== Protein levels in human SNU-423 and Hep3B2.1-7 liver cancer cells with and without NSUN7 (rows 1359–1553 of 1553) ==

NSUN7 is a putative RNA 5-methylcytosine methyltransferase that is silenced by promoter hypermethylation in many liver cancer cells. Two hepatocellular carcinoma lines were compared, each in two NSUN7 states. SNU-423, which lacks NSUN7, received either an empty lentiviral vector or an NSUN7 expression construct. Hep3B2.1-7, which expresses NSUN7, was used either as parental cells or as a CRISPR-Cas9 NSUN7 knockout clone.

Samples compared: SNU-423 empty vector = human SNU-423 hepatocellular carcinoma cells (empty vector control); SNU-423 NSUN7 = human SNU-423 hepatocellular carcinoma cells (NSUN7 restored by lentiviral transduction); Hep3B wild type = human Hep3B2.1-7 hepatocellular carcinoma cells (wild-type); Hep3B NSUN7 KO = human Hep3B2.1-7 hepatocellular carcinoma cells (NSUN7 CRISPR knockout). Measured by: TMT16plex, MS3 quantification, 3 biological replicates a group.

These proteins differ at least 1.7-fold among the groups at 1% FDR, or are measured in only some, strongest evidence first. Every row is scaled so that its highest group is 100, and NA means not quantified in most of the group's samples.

gene_name,name,SNU-423 empty vector,SNU-423 NSUN7,Hep3B wild type,Hep3B NSUN7 KO
DDX23,Probable ATP-dependent RNA helicase DDX23,47,64,88,100
CHDH,"Choline dehydrogenase, mitochondrial",49,62,100,94
SYNM,Synemin,100,91,56,59
UPF3B,Regulator of nonsense transcripts 3B,100,72,50,46
GPN1,GPN-loop GTPase 1,44,58,94,100
TSC22D2,TSC22 domain family protein 2,80,100,51,47
TSNAX,Translin-associated protein X,45,70,86,100
GNPAT,Dihydroxyacetone phosphate acyltransferase,65,56,85,100
PIAS4,E3 SUMO-protein ligase PIAS4,51,52,84,100
MYO19,Unconventional myosin-XIX,60,56,92,100
PRDX4,Peroxiredoxin-4,64,100,57,45
TMX3,Protein disulfide-isomerase TMX3,100,98,68,54
WDR48,WD repeat-containing protein 48,100,81,57,48
UQCC1,Ubiquinol-cytochrome c reductase complex assembly factor 1,100,93,52,56
MAPK8,Mitogen-activated protein kinase 8,100,93,51,50
SUB1,Activated RNA polymerase II transcriptional coactivator p15,68,45,90,100
AP1G2,AP-1 complex subunit gamma-like 2,49,48,100,91
MFF,Mitochondrial fission factor,100,98,63,57
GFPT2,Glutamine--fructose-6-phosphate aminotransferase [isomerizing] 2,100,94,56,49
CSTF2,Cleavage stimulation factor subunit 2,100,94,62,52
GNAI1,Guanine nucleotide-binding protein G(i) subunit alpha-1,49,61,100,97
HLCS,Biotin--protein ligase,53,51,100,69
EIF4A2,Eukaryotic initiation factor 4A-II,71,56,94,100
DDX27,Probable ATP-dependent RNA helicase DDX27,100,98,57,75
GTF2E2,Transcription initiation factor IIE subunit beta,61,57,100,99
PALS2,Protein PALS2,45,53,79,100
HSPG2,Basement membrane-specific heparan sulfate proteoglycan core protein,71,49,100,93
CLPX,"ATP-dependent clpX-like chaperone, mitochondrial",50,53,87,100
CAP1,Adenylyl cyclase-associated protein 1,100,88,55,56
TTC17,Tetratricopeptide repeat protein 17,55,71,100,89
OXA1L,Mitochondrial inner membrane protein OXA1L,58,47,100,93
CSTF2T,Cleavage stimulation factor subunit 2 tau variant,49,66,100,97
FIP1L1,Pre-mRNA 3'-end-processing factor FIP1,57,61,97,100
SLC35D2,Nucleotide sugar transporter SLC35D2,49,57,81,100
DDX21,Nucleolar RNA helicase 2,100,92,52,63
DNM1L,Dynamin-1-like protein,100,91,55,55
ZNF771,Zinc finger protein 771,64,50,100,96
GLCE,D-glucuronyl C5-epimerase,51,50,100,84
PARP1,Poly [ADP-ribose] polymerase 1,46,60,88,100
SERPINB8,Serpin B8,100,91,61,57
RAB11FIP5,Rab11 family-interacting protein 5,100,95,67,49
ADISSP,Adipose-secreted signaling protein,100,86,53,54
DMAC2,Distal membrane-arm assembly complex protein 2,53,67,100,89
NME7,Nucleoside diphosphate kinase homolog 7,96,100,68,57
PHRF1,PHD and RING finger domain-containing protein 1,65,58,99,100
SRSF1,Serine/arginine-rich splicing factor 1,50,61,100,94
METTL13,eEF1A lysine and N-terminal methyltransferase,46,65,100,86
UBA2,SUMO-activating enzyme subunit 2,50,57,91,100
MMUT,"Methylmalonyl-CoA mutase, mitochondrial",64,55,99,100
SYNE3,Nesprin-3,53,49,100,98
MTCH1,Mitochondrial carrier homolog 1,100,95,55,67
SQLE,Squalene monooxygenase,59,55,100,91
CYB5R1,NADH-cytochrome b5 reductase 1,57,70,84,100
CHLSN,Protein cholesin,57,54,100,96
AMPD2,AMP deaminase 2,96,100,53,51
DDX54,ATP-dependent RNA helicase DDX54,83,100,52,60
CDK2AP1,Cyclin-dependent kinase 2-associated protein 1,53,55,100,96
SGTB,Small glutamine-rich tetratricopeptide repeat-containing protein beta,100,88,59,52
SDCBP,Syntenin-1,100,91,57,65
THNSL1,Threonine synthase-like 1,74,56,94,100
TMEM184A,Transmembrane protein 184A,64,49,100,99
ISCA1,"Iron-sulfur cluster assembly 1 homolog, mitochondrial",92,100,61,54
SLC38A1,Sodium-coupled neutral amino acid symporter 1,47,47,90,100
ARRB2,Beta-arrestin-2,48,65,90,100
TMEM161A,Transmembrane protein 161A,47,48,100,93
ADAR,Double-stranded RNA-specific adenosine deaminase,53,62,91,100
C19orf47,Uncharacterized protein C19orf47,61,52,100,98
CST3,Cystatin-C,91,100,57,54
HEXA,Beta-hexosaminidase subunit alpha,56,55,87,100
RNASEH2A,Ribonuclease H2 subunit A,89,100,60,56
MRPL17,Large ribosomal subunit protein bL17m,55,58,100,73
ACOT8,Acyl-coenzyme A thioesterase 8,100,84,67,48
MRPL58,Large ribosomal subunit protein mL62,57,67,100,99
RTF1,RNA polymerase-associated protein RTF1 homolog,64,52,100,99
STAT3,Signal transducer and activator of transcription 3,100,93,62,53
POLE2,DNA polymerase epsilon subunit 2,65,100,48,57
NID1,Nidogen-1,77,50,99,100
ALKBH5,RNA demethylase ALKBH5,69,54,87,100
APEX1,DNA repair nuclease/redox regulator APEX1,52,49,97,100
MEIS2,Homeobox protein Meis2,52,48,100,93
DBT,"Lipoamide acyltransferase component of branched-chain alpha-keto acid dehydrogenase complex, mitochondrial",64,55,100,99
CCDC117,Coiled-coil domain-containing protein 117,72,49,100,88
FKBP2,Peptidyl-prolyl cis-trans isomerase FKBP2,54,49,94,100
MTG2,Mitochondrial ribosome-associated GTPase 2,82,100,58,57
SLC33A1,Acetyl-coenzyme A transporter 1,64,51,100,93
GHITM,Growth hormone-inducible transmembrane protein,100,95,56,58
GSDME,Gasdermin-E,79,100,62,51
LRRFIP1,Leucine-rich repeat flightless-interacting protein 1,93,100,56,60
S100A6,Protein S100-A6,100,75,56,49
FAM111B,Serine protease FAM111B,97,100,54,66
CTBP1,C-terminal-binding protein 1,62,53,100,89
AMOTL1,Angiomotin-like protein 1,100,72,58,49
ACADM,"Medium-chain specific acyl-CoA dehydrogenase, mitochondrial",62,51,98,100
SEL1L,Protein sel-1 homolog 1,73,54,100,95
MRPL34,Large ribosomal subunit protein bL34m,55,58,100,92
H2AZ1,Histone H2A.Z,55,80,99,100
PHGDH,D-3-phosphoglycerate dehydrogenase,55,56,82,100
ABHD11,sn-1-specific diacylglycerol lipase ABHD11,50,68,100,88
WRN,Bifunctional 3'-5' exonuclease/ATP-dependent helicase WRN,56,53,100,100
KIRREL1,Kin of IRRE-like protein 1,87,100,61,55
NDRG1,Protein NDRG1,100,96,53,60
PSMG1,Proteasome assembly chaperone 1,95,100,50,49
SEPTIN10,Septin-10,55,69,91,100
HYOU1,Hypoxia up-regulated protein 1,53,55,100,61
ARPC1A,Actin-related protein 2/3 complex subunit 1A,98,100,63,58
CCNL1,Cyclin-L1,51,73,100,88
LRSAM1,E3 ubiquitin-protein ligase LRSAM1,90,100,61,56
NCOA7,Nuclear receptor coactivator 7,100,98,56,62
TOMM34,Mitochondrial import receptor subunit TOM34,63,100,51,60
FYCO1,FYVE and coiled-coil domain-containing protein 1,100,98,67,51
RASA2,Ras GTPase-activating protein 2,100,83,60,51
CD2BP2,CD2 antigen cytoplasmic tail-binding protein 2,76,51,100,90
ARAP1,"Arf-GAP with Rho-GAP domain, ANK repeat and PH domain-containing protein 1",56,54,88,100
ARHGEF2,Rho guanine nucleotide exchange factor 2,63,57,100,94
ZFYVE16,Zinc finger FYVE domain-containing protein 16,60,54,92,100
TADA2B,Transcriptional adapter 2-beta,85,100,55,50
UBR7,Putative E3 ubiquitin-protein ligase UBR7,86,100,61,56
CRAT,Carnitine O-acetyltransferase,76,100,57,64
BACH1,Transcription regulator protein BACH1,56,62,92,100
WDR1,WD repeat-containing protein 1,100,99,64,57
S100A10,Protein S100-A10,100,87,54,60
DOCK1,Dedicator of cytokinesis protein 1,100,92,54,49
HSPA1A,Heat shock 70 kDa protein 1A,100,75,55,66
AGFG2,Arf-GAP domain and FG repeat-containing protein 2,59,50,80,100
ALDH1B1,"Aldehyde dehydrogenase X, mitochondrial",53,64,100,87
ELP6,Elongator complex protein 6,86,100,59,55
TMEM201,Transmembrane protein 201,66,100,56,57
TTLL4,Tubulin monoglutamylase TTLL4,100,95,53,56
CTH,Cystathionine gamma-lyase,69,56,100,85
CENPF,Centromere protein F,57,60,100,88
MAP4,Microtubule-associated protein 4,95,100,64,53
SLC7A1,High affinity cationic amino acid transporter 1,63,53,100,72
GCDH,"Glutaryl-CoA dehydrogenase, mitochondrial",73,55,91,100
MYO5C,Unconventional myosin-Vc,61,56,91,100
CLDND1,Claudin domain-containing protein 1,79,100,66,50
GAA,Lysosomal alpha-glucosidase,55,66,89,100
ALDH1A2,Retinal dehydrogenase 2,75,52,100,82
SOX13,Transcription factor SOX-13,71,53,82,100
AGRN,Agrin,57,72,100,99
ARID1A,AT-rich interactive domain-containing protein 1A,74,52,99,100
SARS1,"Serine--tRNA ligase, cytoplasmic",63,55,89,100
CASKIN2,Caskin-2,52,62,100,94
TBCK,TBC domain-containing protein kinase-like protein,68,54,94,100
SPART,Spartin,67,54,68,100
MGAT1,"Alpha-1,3-mannosyl-glycoprotein 2-beta-N-acetylglucosaminyltransferase",100,89,55,53
TTF2,Transcription termination factor 2,100,80,57,51
CTTNBP2NL,CTTNBP2 N-terminal-like protein,100,80,53,54
LIAT1,Protein LIAT1,94,100,78,55
SHOC2,Leucine-rich repeat protein SHOC-2,81,100,54,56
RP2,Protein XRP2,55,69,100,61
TTC1,Tetratricopeptide repeat protein 1,100,85,58,56
CISD3,"CDGSH iron-sulfur domain-containing protein 3, mitochondrial",100,83,54,58
PHF14,PHD finger protein 14,59,53,100,78
PPP6R2,Serine/threonine-protein phosphatase 6 regulatory subunit 2,76,57,100,96
KDM5C,Lysine-specific demethylase 5C,100,79,61,53
CLPP,"ATP-dependent Clp protease proteolytic subunit, mitochondrial",54,60,100,100
USP42,Ubiquitin carboxyl-terminal hydrolase 42,69,53,85,100
LMNB2,Lamin-B2,54,55,90,100
DOP1B,Protein DOP1B,100,77,53,55
GTF2F2,General transcription factor IIF subunit 2,74,100,53,53
MYD88,Myeloid differentiation primary response protein MyD88,85,100,76,56
NRBP1,Nuclear receptor-binding protein,100,84,55,56
BBX,HMG box transcription factor BBX,100,93,65,54
STAMBP,STAM-binding protein,100,75,55,65
SLC30A5,Proton-coupled zinc antiporter SLC30A5,89,100,56,65
GARS1,Glycine--tRNA ligase,61,58,89,100
SPRYD7,SPRY domain-containing protein 7,80,100,57,59
AP3S2,AP-3 complex subunit sigma-2,55,60,85,100
KIF22,Kinesin-like protein KIF22,57,60,92,100
SLC25A11,Mitochondrial 2-oxoglutarate/malate carrier protein,55,62,80,100
MIF4GD,MIF4G domain-containing protein,90,100,59,56
PLA2G15,Lysosomal phospholipase A and acyltransferase,98,100,74,56
PRUNE1,Exopolyphosphatase PRUNE1,92,54,96,100
GPX1,Glutathione peroxidase 1,88,100,82,56
SGPL1,Sphingosine-1-phosphate lyase 1,67,100,58,57
PLXNA1,Plexin-A1,83,100,57,68
SNTB2,Beta-2-syntrophin,71,100,69,56
NQO2,Ribosyldihydronicotinamide dehydrogenase [quinone],100,88,55,54
SEC23B,Protein transport protein Sec23B,100,88,55,59
DENND10,DENN domain-containing protein 10,100,90,55,56
MPST,3-mercaptopyruvate sulfurtransferase,73,55,100,94
C8orf33,UPF0488 protein C8orf33,55,57,94,100
LRCH4,Leucine-rich repeat and calponin homology domain-containing protein 4,62,57,90,100
SLC25A13,"Electrogenic aspartate/glutamate antiporter SLC25A13, mitochondrial",56,68,81,100
CTNNA1,Catenin alpha-1,56,72,89,100
PTPN12,Tyrosine-protein phosphatase non-receptor type 12,100,83,55,65
SCAMP2,Secretory carrier-associated membrane protein 2,55,72,100,92
PRORP,Mitochondrial ribonuclease P catalytic subunit,59,56,98,100
GGPS1,Geranylgeranyl pyrophosphate synthase,55,62,100,97
PIGO,"GPI ethanolamine phosphate transferase 3, catalytic subunit",57,70,94,100
NHSL1,NHS-like protein 1,64,57,97,100
VPS25,Vacuolar protein-sorting-associated protein 25,98,100,66,57
TRIP10,Cdc42-interacting protein 4,71,57,92,100
BLOC1S3,Biogenesis of lysosome-related organelles complex 1 subunit 3,69,58,100,97
ARHGEF16,Rho guanine nucleotide exchange factor 16,64,58,100,97